## Protein levels in sorted GABAergic interneurons and other cortical cells of mice after sham surgery or traumatic brain injury (rows 1–106 of 1273)

Juvenile GAD67-GFP knock-in mice, whose GABAergic interneurons express green fluorescent protein, received either a controlled cortical impact to the motor and somatosensory cortex or a sham operation. After 72 hours, cells from the uninjured, opposite cortex were sorted into GFP-positive interneurons and GFP-negative cells. Injury on one side is thought to disturb the balance of excitation and inhibition in the other hemisphere.

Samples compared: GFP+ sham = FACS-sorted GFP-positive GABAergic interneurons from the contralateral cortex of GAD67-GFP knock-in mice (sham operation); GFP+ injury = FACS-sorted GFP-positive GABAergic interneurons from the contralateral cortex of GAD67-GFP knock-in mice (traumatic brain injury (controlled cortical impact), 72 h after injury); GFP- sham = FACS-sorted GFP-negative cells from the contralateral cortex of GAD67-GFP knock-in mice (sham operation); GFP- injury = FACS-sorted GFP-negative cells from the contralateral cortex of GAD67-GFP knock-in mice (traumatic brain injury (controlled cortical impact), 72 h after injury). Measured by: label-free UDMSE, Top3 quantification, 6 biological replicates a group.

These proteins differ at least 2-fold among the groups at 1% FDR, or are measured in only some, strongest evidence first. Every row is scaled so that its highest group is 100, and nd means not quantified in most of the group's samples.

Polypeptide N-acetylgalactosaminyltransferase 5 (Galnt5) [Q8C102]: GFP+ sham = nd, GFP+ injury = <1, GFP- sham = 100, GFP- injury = 74; Neuronal migration protein doublecortin (Dcx) [O88809]: GFP+ sham = 67, GFP+ injury = 100, GFP- sham = 3, GFP- injury = 3; Annexin A3 (Anxa3) [O35639]: GFP+ sham = 4, GFP+ injury = 4, GFP- sham = 94, GFP- injury = 100; Basigin (Bsg) [P18572]: GFP+ sham = 4, GFP+ injury = 5, GFP- sham = 100, GFP- injury = 89; Rho GDP-dissociation inhibitor 2 (Arhgdib) [Q61599]: GFP+ sham = 4, GFP+ injury = 4, GFP- sham = 88, GFP- injury = 100; Insulin-like growth factor 1 receptor (Igf1r) [Q60751]: GFP+ sham = nd, GFP+ injury = 1, GFP- sham = 100, GFP- injury = 78; Coronin-1A (Coro1a) [O89053]: GFP+ sham = 7, GFP+ injury = 7, GFP- sham = 89, GFP- injury = 100; Plastin-2 (Lcp1) [Q61233]: GFP+ sham = 5, GFP+ injury = 5, GFP- sham = 86, GFP- injury = 100; Lysophosphatidylcholine acyltransferase 2 (Lpcat2) [Q8BYI6]: GFP+ sham = nd, GFP+ injury = 4, GFP- sham = 82, GFP- injury = 100; Solute carrier family 2, facilitated glucose transporter member 1 (Slc2a1) [P17809]: GFP+ sham = 9, GFP+ injury = 6, GFP- sham = 99, GFP- injury = 100; Serine/threonine-protein kinase DCLK1 (Dclk1) [Q9JLM8]: GFP+ sham = 83, GFP+ injury = 100, GFP- sham = 4, GFP- injury = 5; Apoptosis-associated speck-like protein containing a CARD (Pycard) [Q9EPB4]: GFP+ sham = nd, GFP+ injury = 4, GFP- sham = 84, GFP- injury = 100; Carbonic anhydrase 4 (Ca4) [Q64444]: GFP+ sham = 4, GFP+ injury = 4, GFP- sham = 94, GFP- injury = 100; Purine nucleoside phosphorylase (Pnp) [P23492]: GFP+ sham = 7, GFP+ injury = 9, GFP- sham = 94, GFP- injury = 100; Microtubule-associated protein 1B (Map1b) [P14873]: GFP+ sham = 86, GFP+ injury = 100, GFP- sham = 8, GFP- injury = 8; Dihydropyrimidinase-related protein 1 (Crmp1) [P97427]: GFP+ sham = 59, GFP+ injury = 100, GFP- sham = 7, GFP- injury = 7; Sulfide:quinone oxidoreductase, mitochondrial (Sqor) [Q9R112]: GFP+ sham = 8, GFP+ injury = 6, GFP- sham = 90, GFP- injury = 100; WASH complex subunit 4 (Washc4) [Q3UMB9]: GFP+ sham = 100, GFP+ injury = 64, GFP- sham = 8, GFP- injury = 5; Monocarboxylate transporter 1 (Slc16a1) [P53986]: GFP+ sham = 5, GFP+ injury = 5, GFP- sham = 92, GFP- injury = 100; Serpin H1 (Serpinh1) [P19324]: GFP+ sham = 11, GFP+ injury = 13, GFP- sham = 100, GFP- injury = 98; Regulator of G-protein signaling 10 (Rgs10) [Q9CQE5]: GFP+ sham = 5, GFP+ injury = 5, GFP- sham = 100, GFP- injury = 93.
Tubulin beta-3 chain (Tubb3) [Q9ERD7]: GFP+ sham = 92, GFP+ injury = 100, GFP- sham = 11, GFP- injury = 11; Aspartyl/asparaginyl beta-hydroxylase (Asph) [Q8BSY0]: GFP+ sham = 15, GFP+ injury = 10, GFP- sham = 100, GFP- injury = 81; Septin-9 (Septin9) [Q80UG5]: GFP+ sham = 10, GFP+ injury = 12, GFP- sham = 100, GFP- injury = 81; Tubulin alpha-3 chain (Tuba3a) [P05214]: GFP+ sham = 100, GFP+ injury = 72, GFP- sham = 21, GFP- injury = 14; Moesin (Msn) [P26041]: GFP+ sham = 12, GFP+ injury = 13, GFP- sham = 100, GFP- injury = 97; RNA cytidine acetyltransferase (Nat10) [Q8K224]: GFP+ sham = 13, GFP+ injury = 16, GFP- sham = 100, GFP- injury = 77; SLIT-ROBO Rho GTPase-activating protein 1 (Srgap1) [Q91Z69]: GFP+ sham = 100, GFP+ injury = 80, GFP- sham = 4, GFP- injury = 5; Shootin-1 (Shtn1) [Q8K2Q9]: GFP+ sham = 70, GFP+ injury = 100, GFP- sham = 7, GFP- injury = 8; Histone H3.1 (H3c1) [P68433]: GFP+ sham = nd, GFP+ injury = 11, GFP- sham = 100, GFP- injury = 45; Caveolae-associated protein 1 (Cavin1) [O54724]: GFP+ sham = 10, GFP+ injury = 7, GFP- sham = 100, GFP- injury = 94; A disintegrin and metalloproteinase with thrombospondin motifs 20 (Adamts20) [P59511]: GFP+ sham = 100, GFP+ injury = 91, GFP- sham = 9, GFP- injury = 6; von Willebrand factor A domain-containing protein 5A (Vwa5a) [Q99KC8]: GFP+ sham = 15, GFP+ injury = 14, GFP- sham = 90, GFP- injury = 100; Glutathione S-transferase A4 (Gsta4) [P24472]: GFP+ sham = 8, GFP+ injury = 13, GFP- sham = 90, GFP- injury = 100; BTB/POZ domain-containing protein KCTD12 (Kctd12) [Q6WVG3]: GFP+ sham = 7, GFP+ injury = 13, GFP- sham = 79, GFP- injury = 100; Protein NDRG1 (Ndrg1) [Q62433]: GFP+ sham = 16, GFP+ injury = 15, GFP- sham = 98, GFP- injury = 100; Large neutral amino acids transporter small subunit 1 (Slc7a5) [Q9Z127]: GFP+ sham = 17, GFP+ injury = 13, GFP- sham = 100, GFP- injury = 85; Alpha-tubulin N-acetyltransferase 1 (Atat1) [Q8K341]: GFP+ sham = 98, GFP+ injury = 100, GFP- sham = 11, GFP- injury = 11; Integrin beta-1 (Itgb1) [P09055]: GFP+ sham = 17, GFP+ injury = 17, GFP- sham = 100, GFP- injury = 93; Na(+)/H(+) exchange regulatory cofactor NHE-RF1 (Nherf1) [P70441]: GFP+ sham = 13, GFP+ injury = 13, GFP- sham = 96, GFP- injury = 100; Adenylosuccinate synthetase isozyme 1 (Adss1) [P28650]: GFP+ sham = 12, GFP+ injury = 14, GFP- sham = 100, GFP- injury = 97; N-acetylneuraminate lyase (Npl) [Q9DCJ9]: GFP+ sham = nd, GFP+ injury = 11, GFP- sham = 83, GFP- injury = 100.
Annexin A4 (Anxa4) [P97429]: GFP+ sham = 15, GFP+ injury = 16, GFP- sham = 96, GFP- injury = 100; Rho-related GTP-binding protein RhoG (Rhog) [P84096]: GFP+ sham = 16, GFP+ injury = 14, GFP- sham = 88, GFP- injury = 100; 1-phosphatidylinositol 4,5-bisphosphate phosphodiesterase beta-2 (Plcb2) [A3KGF7]: GFP+ sham = nd, GFP+ injury = 5, GFP- sham = 75, GFP- injury = 100; Unconventional myosin-VI (Myo6) [Q64331]: GFP+ sham = 11, GFP+ injury = 16, GFP- sham = 100, GFP- injury = 98; Putative hydrolase DDAH2 (Ddah2) [Q99LD8]: GFP+ sham = 90, GFP+ injury = 100, GFP- sham = 19, GFP- injury = 15; Stimulator of interferon genes protein (Sting1) [Q3TBT3]: GFP+ sham = 10, GFP+ injury = 10, GFP- sham = 94, GFP- injury = 100; Talin-1 (Tln1) [P26039]: GFP+ sham = nd, GFP+ injury = 8, GFP- sham = 77, GFP- injury = 100; EF-hand domain-containing protein D2 (Efhd2) [Q9D8Y0]: GFP+ sham = 13, GFP+ injury = 11, GFP- sham = 100, GFP- injury = 97; Hemoglobin subunit alpha (Hba) [P01942]: GFP+ sham = 17, GFP+ injury = 17, GFP- sham = 88, GFP- injury = 100; ELAV-like protein 2 (Elavl2) [Q60899]: GFP+ sham = 88, GFP+ injury = 100, GFP- sham = nd, GFP- injury = 12; Coiled-coil and C2 domain-containing protein 1A (Cc2d1a) [Q8K1A6]: GFP+ sham = 100, GFP+ injury = 83, GFP- sham = 7, GFP- injury = 7; Protein MON2 homolog (Mon2) [Q80TL7]: GFP+ sham = 96, GFP+ injury = 100, GFP- sham = 16, GFP- injury = 13; Deoxynucleoside triphosphate triphosphohydrolase SAMHD1 (Samhd1) [Q60710]: GFP+ sham = 19, GFP+ injury = 16, GFP- sham = 100, GFP- injury = 86; Lambda-crystallin homolog (Cryl1) [Q99KP3]: GFP+ sham = 11, GFP+ injury = 14, GFP- sham = 89, GFP- injury = 100; Ras-related protein R-Ras (Rras) [P10833]: GFP+ sham = 16, GFP+ injury = 17, GFP- sham = 100, GFP- injury = 86; Laminin subunit gamma-1 (Lamc1) [P02468]: GFP+ sham = 13, GFP+ injury = 13, GFP- sham = 100, GFP- injury = 100; Chloride intracellular channel protein 1 (Clic1) [Q9Z1Q5]: GFP+ sham = 13, GFP+ injury = 16, GFP- sham = 81, GFP- injury = 100; Transmembrane protease serine 13 (Tmprss13) [Q5U405]: GFP+ sham = 96, GFP+ injury = 100, GFP- sham = 28, GFP- injury = 7; 3-ketoacyl-CoA thiolase, mitochondrial (Acaa2) [Q8BWT1]: GFP+ sham = 10, GFP+ injury = 12, GFP- sham = 99, GFP- injury = 100; Amino acid transporter heavy chain SLC3A2 (Slc3a2) [P10852]: GFP+ sham = 22, GFP+ injury = 20, GFP- sham = 100, GFP- injury = 100; Catenin alpha-1 (Ctnna1) [P26231]: GFP+ sham = 21, GFP+ injury = 23, GFP- sham = 100, GFP- injury = 96.
Pleiotropic regulator 1 (Plrg1) [Q922V4]: GFP+ sham = 13, GFP+ injury = 14, GFP- sham = 100, GFP- injury = 81; Glycogen phosphorylase, brain form (Pygb) [Q8CI94]: GFP+ sham = 18, GFP+ injury = 23, GFP- sham = 100, GFP- injury = 87; Spectrin alpha chain, non-erythrocytic 1 (Sptan1) [P16546]: GFP+ sham = 19, GFP+ injury = 27, GFP- sham = 100, GFP- injury = 96; Annexin A2 (Anxa2) [P07356]: GFP+ sham = 11, GFP+ injury = 18, GFP- sham = 100, GFP- injury = 86; Spectrin beta chain, non-erythrocytic 1 (Sptbn1) [Q62261]: GFP+ sham = 18, GFP+ injury = 19, GFP- sham = 94, GFP- injury = 100; Murinoglobulin-1 (Mug1) [P28665]: GFP+ sham = 8, GFP+ injury = 14, GFP- sham = 100, GFP- injury = 89; Actin-related protein 2/3 complex subunit 1B (Arpc1b) [Q9WV32]: GFP+ sham = nd, GFP+ injury = 11, GFP- sham = 87, GFP- injury = 100; SH3 domain-binding glutamic acid-rich-like protein 3 (Sh3bgrl3) [Q91VW3]: GFP+ sham = 15, GFP+ injury = 22, GFP- sham = 100, GFP- injury = 95; PRKR-interacting protein 1 (Prkrip1) [Q9CWV6]: GFP+ sham = 100, GFP+ injury = 56, GFP- sham = 5, GFP- injury = 3; Medium-chain acyl-CoA ligase ACSF2, mitochondrial (Acsf2) [Q8VCW8]: GFP+ sham = 15, GFP+ injury = 16, GFP- sham = 100, GFP- injury = 89; Eukaryotic translation initiation factor 1 (Eif1) [P48024]: GFP+ sham = nd, GFP+ injury = 15, GFP- sham = 100, GFP- injury = 85; NACHT domain- and WD repeat-containing protein 1 (Nwd1) [A6H603]: GFP+ sham = 100, GFP+ injury = 53, GFP- sham = 20, GFP- injury = 8; Neuronal-specific septin-3 (Septin3) [Q9Z1S5]: GFP+ sham = 100, GFP+ injury = 100, GFP- sham = 20, GFP- injury = 23; Nucleolysin TIAR (Tial1) [P70318]: GFP+ sham = 84, GFP+ injury = 100, GFP- sham = 42, GFP- injury = 17; Short transient receptor potential channel 5 (Trpc5) [Q9QX29]: GFP+ sham = nd, GFP+ injury = 8, GFP- sham = 100, GFP- injury = 99; Septin-10 (Septin10) [Q8C650]: GFP+ sham = 8, GFP+ injury = 18, GFP- sham = 92, GFP- injury = 100; Kinesin-like protein KIF3B (Kif3b) [Q61771]: GFP+ sham = 61, GFP+ injury = 100, GFP- sham = 10, GFP- injury = 7; Cathepsin Z (Ctsz) [Q9WUU7]: GFP+ sham = 20, GFP+ injury = 22, GFP- sham = 85, GFP- injury = 100; Long-chain fatty acid transport protein 1 (Slc27a1) [Q60714]: GFP+ sham = 17, GFP+ injury = 19, GFP- sham = 100, GFP- injury = 90; RUN and FYVE domain-containing protein 2 (Rufy2) [Q8R4C2]: GFP+ sham = 21, GFP+ injury = 15, GFP- sham = 96, GFP- injury = 100; Band 4.1-like protein 2 (Epb41l2) [O70318]: GFP+ sham = 22, GFP+ injury = 22, GFP- sham = 100, GFP- injury = 96.
Annexin A5 (Anxa5) [P48036]: GFP+ sham = 16, GFP+ injury = 20, GFP- sham = 83, GFP- injury = 100; Testican-2 (Spock2) [Q9ER58]: GFP+ sham = 14, GFP+ injury = 14, GFP- sham = 100, GFP- injury = 84; Prelamin-A/C (Lmna) [P48678]: GFP+ sham = 29, GFP+ injury = 25, GFP- sham = 100, GFP- injury = 92; Coactosin-like protein (Cotl1) [Q9CQI6]: GFP+ sham = 20, GFP+ injury = 24, GFP- sham = 100, GFP- injury = 81; CLK4-associating serine/arginine rich protein (Clasrp) [Q8CFC7]: GFP+ sham = 100, GFP+ injury = 77, GFP- sham = 8, GFP- injury = 11; Calpastatin (Cast) [P51125]: GFP+ sham = 100, GFP+ injury = 98, GFP- sham = 17, GFP- injury = 25; Kinesin-like protein KIF7 (Kif7) [B7ZNG0]: GFP+ sham = 89, GFP+ injury = 100, GFP- sham = 11, GFP- injury = 8; Mitogen-activated protein kinase 3 (Mapk3) [Q63844]: GFP+ sham = 12, GFP+ injury = 36, GFP- sham = 100, GFP- injury = 97; Myosin regulatory light polypeptide 9 (Myl9) [Q9CQ19]: GFP+ sham = nd, GFP+ injury = 14, GFP- sham = 100, GFP- injury = 68; Zinc finger protein 428 (Znf428) [Q8C1M2]: GFP+ sham = 71, GFP+ injury = 100, GFP- sham = 19, GFP- injury = 22; Myosin light polypeptide 6 (Myl6) [Q60605]: GFP+ sham = 17, GFP+ injury = 17, GFP- sham = 100, GFP- injury = 99; Glycerol-3-phosphate dehydrogenase, mitochondrial (Gpd2) [Q64521]: GFP+ sham = 25, GFP+ injury = 26, GFP- sham = 100, GFP- injury = 90; Solute carrier family 38 member 10 (Slc38a10) [Q5I012]: GFP+ sham = 9, GFP+ injury = 12, GFP- sham = 87, GFP- injury = 100; Disintegrin and metalloproteinase domain-containing protein 10 (Adam10) [O35598]: GFP+ sham = 22, GFP+ injury = 18, GFP- sham = 100, GFP- injury = 97; Serine/threonine-protein kinase MAK (Mak) [Q04859]: GFP+ sham = 100, GFP+ injury = 84, GFP- sham = 17, GFP- injury = 31; Serum paraoxonase/arylesterase 2 (Pon2) [Q62086]: GFP+ sham = 17, GFP+ injury = 24, GFP- sham = 100, GFP- injury = 77; Lysophospholipid acyltransferase 5 (Lpcat3) [Q91V01]: GFP+ sham = 22, GFP+ injury = 21, GFP- sham = 90, GFP- injury = 100; Cystatin-C (Cst3) [P21460]: GFP+ sham = 15, GFP+ injury = 22, GFP- sham = 99, GFP- injury = 100; Scaffold protein ILK (Ilk) [O55222]: GFP+ sham = 27, GFP+ injury = 24, GFP- sham = 99, GFP- injury = 100; Rho GTPase-activating protein 30 (Arhgap30) [Q640N3]: GFP+ sham = 100, GFP+ injury = 57, GFP- sham = 10, GFP- injury = 20; Protein phosphatase 1 regulatory subunit 14A (Ppp1r14a) [Q91VC7]: GFP+ sham = nd, GFP+ injury = 18, GFP- sham = 91, GFP- injury = 100.
Jupiter microtubule associated homolog 1 (Jpt1) [P97825]: GFP+ sham = 60, GFP+ injury = 100, GFP- sham = 14, GFP- injury = 15.

Neuronal cytoskeletal and migration proteins such as doublecortin, DCLK1, MAP1B and beta-III tubulin are highest in the interneuron groups and fall to about a tenth or less in the GFP-negative cells. Conversely, immune-cell proteins (coronin-1A, plastin-2) and vascular proteins (glucose transporter 1, carbonic anhydrase 4, basigin) peak in the GFP-negative groups, which include microglia and endothelium. Most of the variation across groups therefore reflects cell type rather than injury.